Proteome of human Huh7 hepatoma cells mock-infected or infected with SARS-CoV over 24 and 48 hours

Huh7 is a human hepatoma line that supports replication of several coronaviruses. Cells were infected with SARS-CoV, the 2003 SARS coronavirus, at a multiplicity of infection of 1, or mock-infected, and harvested 24 or 48 hours later for isobaric-tag proteomics. The search included viral as well as human proteins, so viral nucleoprotein, membrane protein and ORF3a can be followed alongside the host proteome.

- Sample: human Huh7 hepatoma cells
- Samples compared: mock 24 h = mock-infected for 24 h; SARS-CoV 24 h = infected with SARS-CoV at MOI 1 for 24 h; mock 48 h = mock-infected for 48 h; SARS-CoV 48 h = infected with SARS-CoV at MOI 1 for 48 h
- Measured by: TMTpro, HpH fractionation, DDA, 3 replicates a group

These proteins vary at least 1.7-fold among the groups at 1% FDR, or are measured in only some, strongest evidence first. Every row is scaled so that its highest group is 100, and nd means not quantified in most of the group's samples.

N [P59595] from Severe acute respiratory syndrome coronavirus: mock 24 h = 11, SARS-CoV 24 h = 74, mock 48 h = 13, SARS-CoV 48 h = 100; 3a [P59632] from Severe acute respiratory syndrome coronavirus: mock 24 h = 13, SARS-CoV 24 h = 63, mock 48 h = 14, SARS-CoV 48 h = 100; H1-0 [P07305]: mock 24 h = 57, SARS-CoV 24 h = 13, mock 48 h = 100, SARS-CoV 48 h = 22; M [P59596] from Severe acute respiratory syndrome coronavirus: mock 24 h = 13, SARS-CoV 24 h = 76, mock 48 h = 14, SARS-CoV 48 h = 100; H1-2 [P16403]: mock 24 h = 79, SARS-CoV 24 h = 14, mock 48 h = 100, SARS-CoV 48 h = 22; H1-3 [P16402]: mock 24 h = 64, SARS-CoV 24 h = 15, mock 48 h = 100, SARS-CoV 48 h = 26; H1-5 [P16401]: mock 24 h = 92, SARS-CoV 24 h = 18, mock 48 h = 100, SARS-CoV 48 h = 25; H1-1 [Q02539]: mock 24 h = 91, SARS-CoV 24 h = 14, mock 48 h = 100, SARS-CoV 48 h = 25; H1-4 [P10412]: mock 24 h = 95, SARS-CoV 24 h = 20, mock 48 h = 100, SARS-CoV 48 h = 23; H1-10 [Q92522]: mock 24 h = 58, SARS-CoV 24 h = 29, mock 48 h = 100, SARS-CoV 48 h = 55; GDF15 [Q99988]: mock 24 h = 36, SARS-CoV 24 h = 41, mock 48 h = 100, SARS-CoV 48 h = 83; COL2A1 [P02458]: mock 24 h = 100, SARS-CoV 24 h = 79, mock 48 h = 40, SARS-CoV 48 h = 28; RBM3 [P98179]: mock 24 h = 100, SARS-CoV 24 h = 41, mock 48 h = 75, SARS-CoV 48 h = 28; MTSS2 [Q765P7]: mock 24 h = 33, SARS-CoV 24 h = 26, mock 48 h = 100, SARS-CoV 48 h = 99; NKAPL [Q5M9Q1]: mock 24 h = 86, SARS-CoV 24 h = 29, mock 48 h = 100, SARS-CoV 48 h = 41.
RRM2 [P31350]: mock 24 h = 89, SARS-CoV 24 h = 100, mock 48 h = 36, SARS-CoV 48 h = 39; SEPTIN5 [Q99719]: mock 24 h = 33, SARS-CoV 24 h = 28, mock 48 h = 100, SARS-CoV 48 h = 95; PDK1 [Q15118]: mock 24 h = 63, SARS-CoV 24 h = 35, mock 48 h = 100, SARS-CoV 48 h = 58; SRRM1 [Q8IYB3]: mock 24 h = 100, SARS-CoV 24 h = 40, mock 48 h = 98, SARS-CoV 48 h = 48; CEBPA [P49715]: mock 24 h = 88, SARS-CoV 24 h = 100, mock 48 h = 46, SARS-CoV 48 h = 43; H3-3A [P84243]: mock 24 h = 83, SARS-CoV 24 h = 43, mock 48 h = 100, SARS-CoV 48 h = 57; SV2A [Q7L0J3]: mock 24 h = 40, SARS-CoV 24 h = 45, mock 48 h = 81, SARS-CoV 48 h = 100; RPL29 [P47914]: mock 24 h = 100, SARS-CoV 24 h = 40, mock 48 h = 91, SARS-CoV 48 h = 36; HP1BP3 [Q5SSJ5]: mock 24 h = 85, SARS-CoV 24 h = 40, mock 48 h = 100, SARS-CoV 48 h = 49; SERPINE1 [P05121]: mock 24 h = 53, SARS-CoV 24 h = 40, mock 48 h = 100, SARS-CoV 48 h = 77; FTL [P02792]: mock 24 h = 44, SARS-CoV 24 h = 100, mock 48 h = 39, SARS-CoV 48 h = 40; C4A [P0C0L4]: mock 24 h = 59, SARS-CoV 24 h = 46, mock 48 h = 100, SARS-CoV 48 h = 79; GMNN [O75496]: mock 24 h = 74, SARS-CoV 24 h = 100, mock 48 h = 39, SARS-CoV 48 h = 46; NDUFS5 [O43920]: mock 24 h = 53, SARS-CoV 24 h = 47, mock 48 h = 91, SARS-CoV 48 h = 100; DSC2 [Q02487]: mock 24 h = 56, SARS-CoV 24 h = 37, mock 48 h = 100, SARS-CoV 48 h = 63.
EPPK1 [P58107]: mock 24 h = 55, SARS-CoV 24 h = 49, mock 48 h = 100, SARS-CoV 48 h = 64; INHBE [P58166]: mock 24 h = 45, SARS-CoV 24 h = 52, mock 48 h = 100, SARS-CoV 48 h = 83; PCDHGB5 [Q9Y5G0]: mock 24 h = 100, SARS-CoV 24 h = 43, mock 48 h = 85, SARS-CoV 48 h = 80; ARG1 [P05089]: mock 24 h = 78, SARS-CoV 24 h = 40, mock 48 h = 100, SARS-CoV 48 h = 69; DDX21 [Q9NR30]: mock 24 h = 100, SARS-CoV 24 h = 55, mock 48 h = 74, SARS-CoV 48 h = 40; IGFBP1 [P08833]: mock 24 h = 48, SARS-CoV 24 h = 41, mock 48 h = 100, SARS-CoV 48 h = 82; HELLS [Q9NRZ9]: mock 24 h = 100, SARS-CoV 24 h = 78, mock 48 h = 57, SARS-CoV 48 h = 50; LLPH [Q9BRT6]: mock 24 h = 100, SARS-CoV 24 h = 45, mock 48 h = 79, SARS-CoV 48 h = 44; S [P59594] from Severe acute respiratory syndrome coronavirus: mock 24 h = 37, SARS-CoV 24 h = 100, mock 48 h = 52, SARS-CoV 48 h = 80; RPL6 [Q02878]: mock 24 h = 97, SARS-CoV 24 h = 46, mock 48 h = 100, SARS-CoV 48 h = 50; RPLP1 [P05386]: mock 24 h = 100, SARS-CoV 24 h = 81, mock 48 h = 64, SARS-CoV 48 h = 49; RPL4 [P36578]: mock 24 h = 100, SARS-CoV 24 h = 50, mock 48 h = 100, SARS-CoV 48 h = 48; HMGCR [P04035]: mock 24 h = 93, SARS-CoV 24 h = 100, mock 48 h = 59, SARS-CoV 48 h = 51; KPNA2 [P52292]: mock 24 h = 84, SARS-CoV 24 h = 100, mock 48 h = 49, SARS-CoV 48 h = 56; RPL23A [P62750]: mock 24 h = 100, SARS-CoV 24 h = 46, mock 48 h = 82, SARS-CoV 48 h = 43.
TOR4A [Q9NXH8]: mock 24 h = 100, SARS-CoV 24 h = 72, mock 48 h = 60, SARS-CoV 48 h = 49; SRSF5 [Q13243]: mock 24 h = 76, SARS-CoV 24 h = 48, mock 48 h = 100, SARS-CoV 48 h = 54; SRSF11 [Q05519]: mock 24 h = 100, SARS-CoV 24 h = 41, mock 48 h = 99, SARS-CoV 48 h = 49; A1BG [P04217]: mock 24 h = 98, SARS-CoV 24 h = 42, mock 48 h = 100, SARS-CoV 48 h = 65; GLCE [O94923]: mock 24 h = 100, SARS-CoV 24 h = 46, mock 48 h = 73, SARS-CoV 48 h = 49; PEX14 [O75381]: mock 24 h = 59, SARS-CoV 24 h = 52, mock 48 h = 100, SARS-CoV 48 h = 85; TRAF4 [Q9BUZ4]: mock 24 h = 71, SARS-CoV 24 h = 100, mock 48 h = 46, SARS-CoV 48 h = 49; FBL [P22087]: mock 24 h = 87, SARS-CoV 24 h = 48, mock 48 h = 100, SARS-CoV 48 h = 52; TMSB10 [P63313]: mock 24 h = 39, SARS-CoV 24 h = 79, mock 48 h = 32, SARS-CoV 48 h = 100; HSPH1 [Q92598]: mock 24 h = 67, SARS-CoV 24 h = 100, mock 48 h = 50, SARS-CoV 48 h = 74; RPL32 [P62910]: mock 24 h = 100, SARS-CoV 24 h = 42, mock 48 h = 98, SARS-CoV 48 h = 51; CDC20 [Q12834]: mock 24 h = 99, SARS-CoV 24 h = 100, mock 48 h = 43, SARS-CoV 48 h = 52; RPL36A [P83881]: mock 24 h = 100, SARS-CoV 24 h = 46, mock 48 h = 90, SARS-CoV 48 h = 47; PRP4K [Q13523]: mock 24 h = 100, SARS-CoV 24 h = 45, mock 48 h = 92, SARS-CoV 48 h = 48; TNS1 [Q9HBL0]: mock 24 h = 56, SARS-CoV 24 h = 47, mock 48 h = 100, SARS-CoV 48 h = 73.
ARL6IP4 [Q66PJ3]: mock 24 h = 100, SARS-CoV 24 h = 48, mock 48 h = 93, SARS-CoV 48 h = 45; GNG12 [Q9UBI6]: mock 24 h = 51, SARS-CoV 24 h = 100, mock 48 h = 57, SARS-CoV 48 h = 100; PLOD2 [O00469]: mock 24 h = 64, SARS-CoV 24 h = 51, mock 48 h = 100, SARS-CoV 48 h = 92; TPX2 [Q9ULW0]: mock 24 h = 80, SARS-CoV 24 h = 100, mock 48 h = 54, SARS-CoV 48 h = 65; ATP5PF [P18859]: mock 24 h = 38, SARS-CoV 24 h = 100, mock 48 h = 40, SARS-CoV 48 h = 98; CTH [P32929]: mock 24 h = 55, SARS-CoV 24 h = 63, mock 48 h = 77, SARS-CoV 48 h = 100; PDCD4 [Q53EL6]: mock 24 h = 62, SARS-CoV 24 h = 52, mock 48 h = 93, SARS-CoV 48 h = 100; SMPD1 [P17405]: mock 24 h = 72, SARS-CoV 24 h = 100, mock 48 h = 52, SARS-CoV 48 h = 69; TMEM263 [Q8WUH6]: mock 24 h = 100, SARS-CoV 24 h = 49, mock 48 h = 91, SARS-CoV 48 h = 55; APOE [P02649]: mock 24 h = 47, SARS-CoV 24 h = 50, mock 48 h = 72, SARS-CoV 48 h = 100; TGFBI [Q15582]: mock 24 h = 53, SARS-CoV 24 h = 54, mock 48 h = 83, SARS-CoV 48 h = 100; TYMS [P04818]: mock 24 h = 100, SARS-CoV 24 h = 69, mock 48 h = 57, SARS-CoV 48 h = 50; MORF4L1 [Q9UBU8]: mock 24 h = 100, SARS-CoV 24 h = 84, mock 48 h = 70, SARS-CoV 48 h = 57; SCD [O00767]: mock 24 h = 100, SARS-CoV 24 h = 85, mock 48 h = 72, SARS-CoV 48 h = 51; ZCCHC17 [Q9NP64]: mock 24 h = 89, SARS-CoV 24 h = 41, mock 48 h = 100, SARS-CoV 48 h = 47.
PEA15 [Q15121]: mock 24 h = 59, SARS-CoV 24 h = 100, mock 48 h = 44, SARS-CoV 48 h = 69; RPL7A [P62424]: mock 24 h = 92, SARS-CoV 24 h = 56, mock 48 h = 100, SARS-CoV 48 h = 53; FTH1 [P02794]: mock 24 h = 52, SARS-CoV 24 h = 100, mock 48 h = 57, SARS-CoV 48 h = 62; RPL18 [Q07020]: mock 24 h = 100, SARS-CoV 24 h = 53, mock 48 h = 97, SARS-CoV 48 h = 54; HSPA1A [P0DMV8]: mock 24 h = 50, SARS-CoV 24 h = 100, mock 48 h = 43, SARS-CoV 48 h = 72; BOD1 [Q96IK1]: mock 24 h = 77, SARS-CoV 24 h = 100, mock 48 h = 48, SARS-CoV 48 h = 66; CLU [P10909]: mock 24 h = 56, SARS-CoV 24 h = 70, mock 48 h = 90, SARS-CoV 48 h = 100; TAPBP [O15533]: mock 24 h = 63, SARS-CoV 24 h = 51, mock 48 h = 100, SARS-CoV 48 h = 88; SLC43A1 [O75387]: mock 24 h = 56, SARS-CoV 24 h = 63, mock 48 h = 93, SARS-CoV 48 h = 100; NDUFA4 [O00483]: mock 24 h = 72, SARS-CoV 24 h = 100, mock 48 h = 56, SARS-CoV 48 h = 76; ACADS [P16219]: mock 24 h = 82, SARS-CoV 24 h = 53, mock 48 h = 100, SARS-CoV 48 h = 67; CHKA [P35790]: mock 24 h = 96, SARS-CoV 24 h = 100, mock 48 h = 56, SARS-CoV 48 h = 57; RPL37 [P61927]: mock 24 h = 100, SARS-CoV 24 h = 42, mock 48 h = 90, SARS-CoV 48 h = 48; RPL35 [P42766]: mock 24 h = 100, SARS-CoV 24 h = 59, mock 48 h = 91, SARS-CoV 48 h = 56; PLK1 [P53350]: mock 24 h = 90, SARS-CoV 24 h = 100, mock 48 h = 57, SARS-CoV 48 h = 67.
IGF2 [P01344]: mock 24 h = 62, SARS-CoV 24 h = 57, mock 48 h = 100, SARS-CoV 48 h = 88; NOP56 [O00567]: mock 24 h = 89, SARS-CoV 24 h = 56, mock 48 h = 100, SARS-CoV 48 h = 60; BTF3 [P20290]: mock 24 h = 95, SARS-CoV 24 h = 100, mock 48 h = 56, SARS-CoV 48 h = 56; EFNA1 [P20827]: mock 24 h = 60, SARS-CoV 24 h = 43, mock 48 h = 100, SARS-CoV 48 h = 73; ENPP3 [O14638]: mock 24 h = 63, SARS-CoV 24 h = 47, mock 48 h = 100, SARS-CoV 48 h = 61; TSPYL1 [Q9H0U9]: mock 24 h = 85, SARS-CoV 24 h = 100, mock 48 h = 63, SARS-CoV 48 h = 53; C11orf98 [E9PRG8]: mock 24 h = 100, SARS-CoV 24 h = 60, mock 48 h = 86, SARS-CoV 48 h = 53; TSPO [P30536]: mock 24 h = 67, SARS-CoV 24 h = 48, mock 48 h = 100, SARS-CoV 48 h = 88; UQCRH [P07919]: mock 24 h = 90, SARS-CoV 24 h = 61, mock 48 h = 100, SARS-CoV 48 h = 56; RMND5A [Q9H871]: mock 24 h = 93, SARS-CoV 24 h = 47, mock 48 h = 100, SARS-CoV 48 h = 99; RPL15 [P61313]: mock 24 h = 100, SARS-CoV 24 h = 54, mock 48 h = 97, SARS-CoV 48 h = 54; PEG10 [Q86TG7]: mock 24 h = 99, SARS-CoV 24 h = 100, mock 48 h = 57, SARS-CoV 48 h = 61; KIF11 [P52732]: mock 24 h = 84, SARS-CoV 24 h = 100, mock 48 h = 57, SARS-CoV 48 h = 82; CKAP2 [Q8WWK9]: mock 24 h = 74, SARS-CoV 24 h = 100, mock 48 h = 50, SARS-CoV 48 h = 68; DNAJA1 [P31689]: mock 24 h = 81, SARS-CoV 24 h = 100, mock 48 h = 55, SARS-CoV 48 h = 57.
SLC22A9 [Q8IVM8]: mock 24 h = 71, SARS-CoV 24 h = 53, mock 48 h = 100, SARS-CoV 48 h = 66; CFB [P00751]: mock 24 h = 71, SARS-CoV 24 h = 54, mock 48 h = 100, SARS-CoV 48 h = 88; H3-7 [Q5TEC6]: mock 24 h = 91, SARS-CoV 24 h = 53, mock 48 h = 100, SARS-CoV 48 h = 64; SHH [Q15465]: mock 24 h = 52, SARS-CoV 24 h = 48, mock 48 h = 100, SARS-CoV 48 h = 87; CCNA2 [P20248]: mock 24 h = 86, SARS-CoV 24 h = 100, mock 48 h = 56, SARS-CoV 48 h = 62; CALCOCO2 [Q13137]: mock 24 h = 69, SARS-CoV 24 h = 100, mock 48 h = 62, SARS-CoV 48 h = 54; EEF1A1 [P68104]: mock 24 h = 74, SARS-CoV 24 h = 100, mock 48 h = 55, SARS-CoV 48 h = 68; PPIG [Q13427]: mock 24 h = 97, SARS-CoV 24 h = 54, mock 48 h = 100, SARS-CoV 48 h = 61; METAP2 [P50579]: mock 24 h = 100, SARS-CoV 24 h = 74, mock 48 h = 75, SARS-CoV 48 h = 57; IBTK [Q9P2D0]: mock 24 h = 53, SARS-CoV 24 h = 56, mock 48 h = 74, SARS-CoV 48 h = 100; FABP3 [P05413]: mock 24 h = 57, SARS-CoV 24 h = 57, mock 48 h = 79, SARS-CoV 48 h = 100; GLG1 [Q92896]: mock 24 h = 100, SARS-CoV 24 h = 68, mock 48 h = 72, SARS-CoV 48 h = 56; MARCKS [P29966]: mock 24 h = 68, SARS-CoV 24 h = 100, mock 48 h = 57, SARS-CoV 48 h = 59; NDRG1 [Q92597]: mock 24 h = 70, SARS-CoV 24 h = 57, mock 48 h = 100, SARS-CoV 48 h = 93; ELF3 [P78545]: mock 24 h = 68, SARS-CoV 24 h = 57, mock 48 h = 100, SARS-CoV 48 h = 89.
RPL36AL [Q969Q0]: mock 24 h = 96, SARS-CoV 24 h = 52, mock 48 h = 100, SARS-CoV 48 h = 59; AGXT [P21549]: mock 24 h = 66, SARS-CoV 24 h = 55, mock 48 h = 100, SARS-CoV 48 h = 72; DDX46 [Q7L014]: mock 24 h = 88, SARS-CoV 24 h = 55, mock 48 h = 100, SARS-CoV 48 h = 74; ZBTB5 [O15062]: mock 24 h = 75, SARS-CoV 24 h = 55, mock 48 h = 100, SARS-CoV 48 h = 65; KIFC3 [Q9BVG8]: mock 24 h = 72, SARS-CoV 24 h = 100, mock 48 h = 55, SARS-CoV 48 h = 62; CDT1 [Q9H211]: mock 24 h = 100, SARS-CoV 24 h = 91, mock 48 h = 67, SARS-CoV 48 h = 53; UBE2C [O00762]: mock 24 h = 95, SARS-CoV 24 h = 100, mock 48 h = 56, SARS-CoV 48 h = 65; BRIX1 [Q8TDN6]: mock 24 h = 97, SARS-CoV 24 h = 57, mock 48 h = 100, SARS-CoV 48 h = 60; ORM2 [P19652]: mock 24 h = 100, SARS-CoV 24 h = 79, mock 48 h = 55, SARS-CoV 48 h = 56; CHORDC1 [Q9UHD1]: mock 24 h = 72, SARS-CoV 24 h = 100, mock 48 h = 57, SARS-CoV 48 h = 83; DKC1 [O60832]: mock 24 h = 97, SARS-CoV 24 h = 58, mock 48 h = 100, SARS-CoV 48 h = 60; EIF4A2 [Q14240]: mock 24 h = 67, SARS-CoV 24 h = 100, mock 48 h = 56, SARS-CoV 48 h = 80; ZNHIT3 [Q15649]: mock 24 h = 100, SARS-CoV 24 h = 89, mock 48 h = 58, SARS-CoV 48 h = 51; MDK [P21741]: mock 24 h = 50, SARS-CoV 24 h = 51, mock 48 h = 92, SARS-CoV 48 h = 100; NUCKS1 [Q9H1E3]: mock 24 h = 73, SARS-CoV 24 h = 49, mock 48 h = 100, SARS-CoV 48 h = 69.
PKMYT1 [Q99640]: mock 24 h = 100, SARS-CoV 24 h = 78, mock 48 h = 70, SARS-CoV 48 h = 57; CCDC86 [Q9H6F5]: mock 24 h = 98, SARS-CoV 24 h = 100, mock 48 h = 70, SARS-CoV 48 h = 56; DNASE2 [O00115]: mock 24 h = 69, SARS-CoV 24 h = 56, mock 48 h = 86, SARS-CoV 48 h = 100; SDC1 [P18827]: mock 24 h = 80, SARS-CoV 24 h = 100, mock 48 h = 51, SARS-CoV 48 h = 51; CAPRIN1 [Q14444]: mock 24 h = 91, SARS-CoV 24 h = 100, mock 48 h = 58, SARS-CoV 48 h = 52; WDR76 [Q9H967]: mock 24 h = 88, SARS-CoV 24 h = 100, mock 48 h = 54, SARS-CoV 48 h = 58; RBIS [Q8N0T1]: mock 24 h = 100, SARS-CoV 24 h = 77, mock 48 h = 78, SARS-CoV 48 h = 54; CDCA3 [Q99618]: mock 24 h = 71, SARS-CoV 24 h = 100, mock 48 h = 54, SARS-CoV 48 h = 64; MID1IP1 [Q9NPA3]: mock 24 h = 96, SARS-CoV 24 h = 100, mock 48 h = 55, SARS-CoV 48 h = 68; NNMT [P40261]: mock 24 h = 61, SARS-CoV 24 h = 57, mock 48 h = 70, SARS-CoV 48 h = 100; TACC3 [Q9Y6A5]: mock 24 h = 72, SARS-CoV 24 h = 100, mock 48 h = 54, SARS-CoV 48 h = 75; RRBP1 [Q9P2E9]: mock 24 h = 95, SARS-CoV 24 h = 58, mock 48 h = 100, SARS-CoV 48 h = 68; SDHAF2 [Q9NX18]: mock 24 h = 71, SARS-CoV 24 h = 100, mock 48 h = 71, SARS-CoV 48 h = 57; TIMM10 [P62072]: mock 24 h = 54, SARS-CoV 24 h = 100, mock 48 h = 56, SARS-CoV 48 h = 71; DEPTOR [Q8TB45]: mock 24 h = 63, SARS-CoV 24 h = 57, mock 48 h = 100, SARS-CoV 48 h = 86.
CEBPD [P49716]: mock 24 h = 62, SARS-CoV 24 h = 57, mock 48 h = 100, SARS-CoV 48 h = 89; CACYBP [Q9HB71]: mock 24 h = 77, SARS-CoV 24 h = 100, mock 48 h = 57, SARS-CoV 48 h = 86; TMEM141 [Q96I45]: mock 24 h = 84, SARS-CoV 24 h = 57, mock 48 h = 100, SARS-CoV 48 h = 97; CHMP1B [Q7LBR1]: mock 24 h = 58, SARS-CoV 24 h = 63, mock 48 h = 85, SARS-CoV 48 h = 100; RPL14 [P50914]: mock 24 h = 100, SARS-CoV 24 h = 59, mock 48 h = 99, SARS-CoV 48 h = 56.

The viral nucleoprotein, membrane protein and ORF3a rise from 24 to 48 hours after infection, in step with viral replication. The small signal they show in mock samples is typical of ratio compression in isobaric labelling rather than true infection. Linker histones H1.0 to H1.5 are markedly lower in infected cells than in mock cells at both time points, while GDF15 and SERPINE1 are highest in the 48-hour mock cells.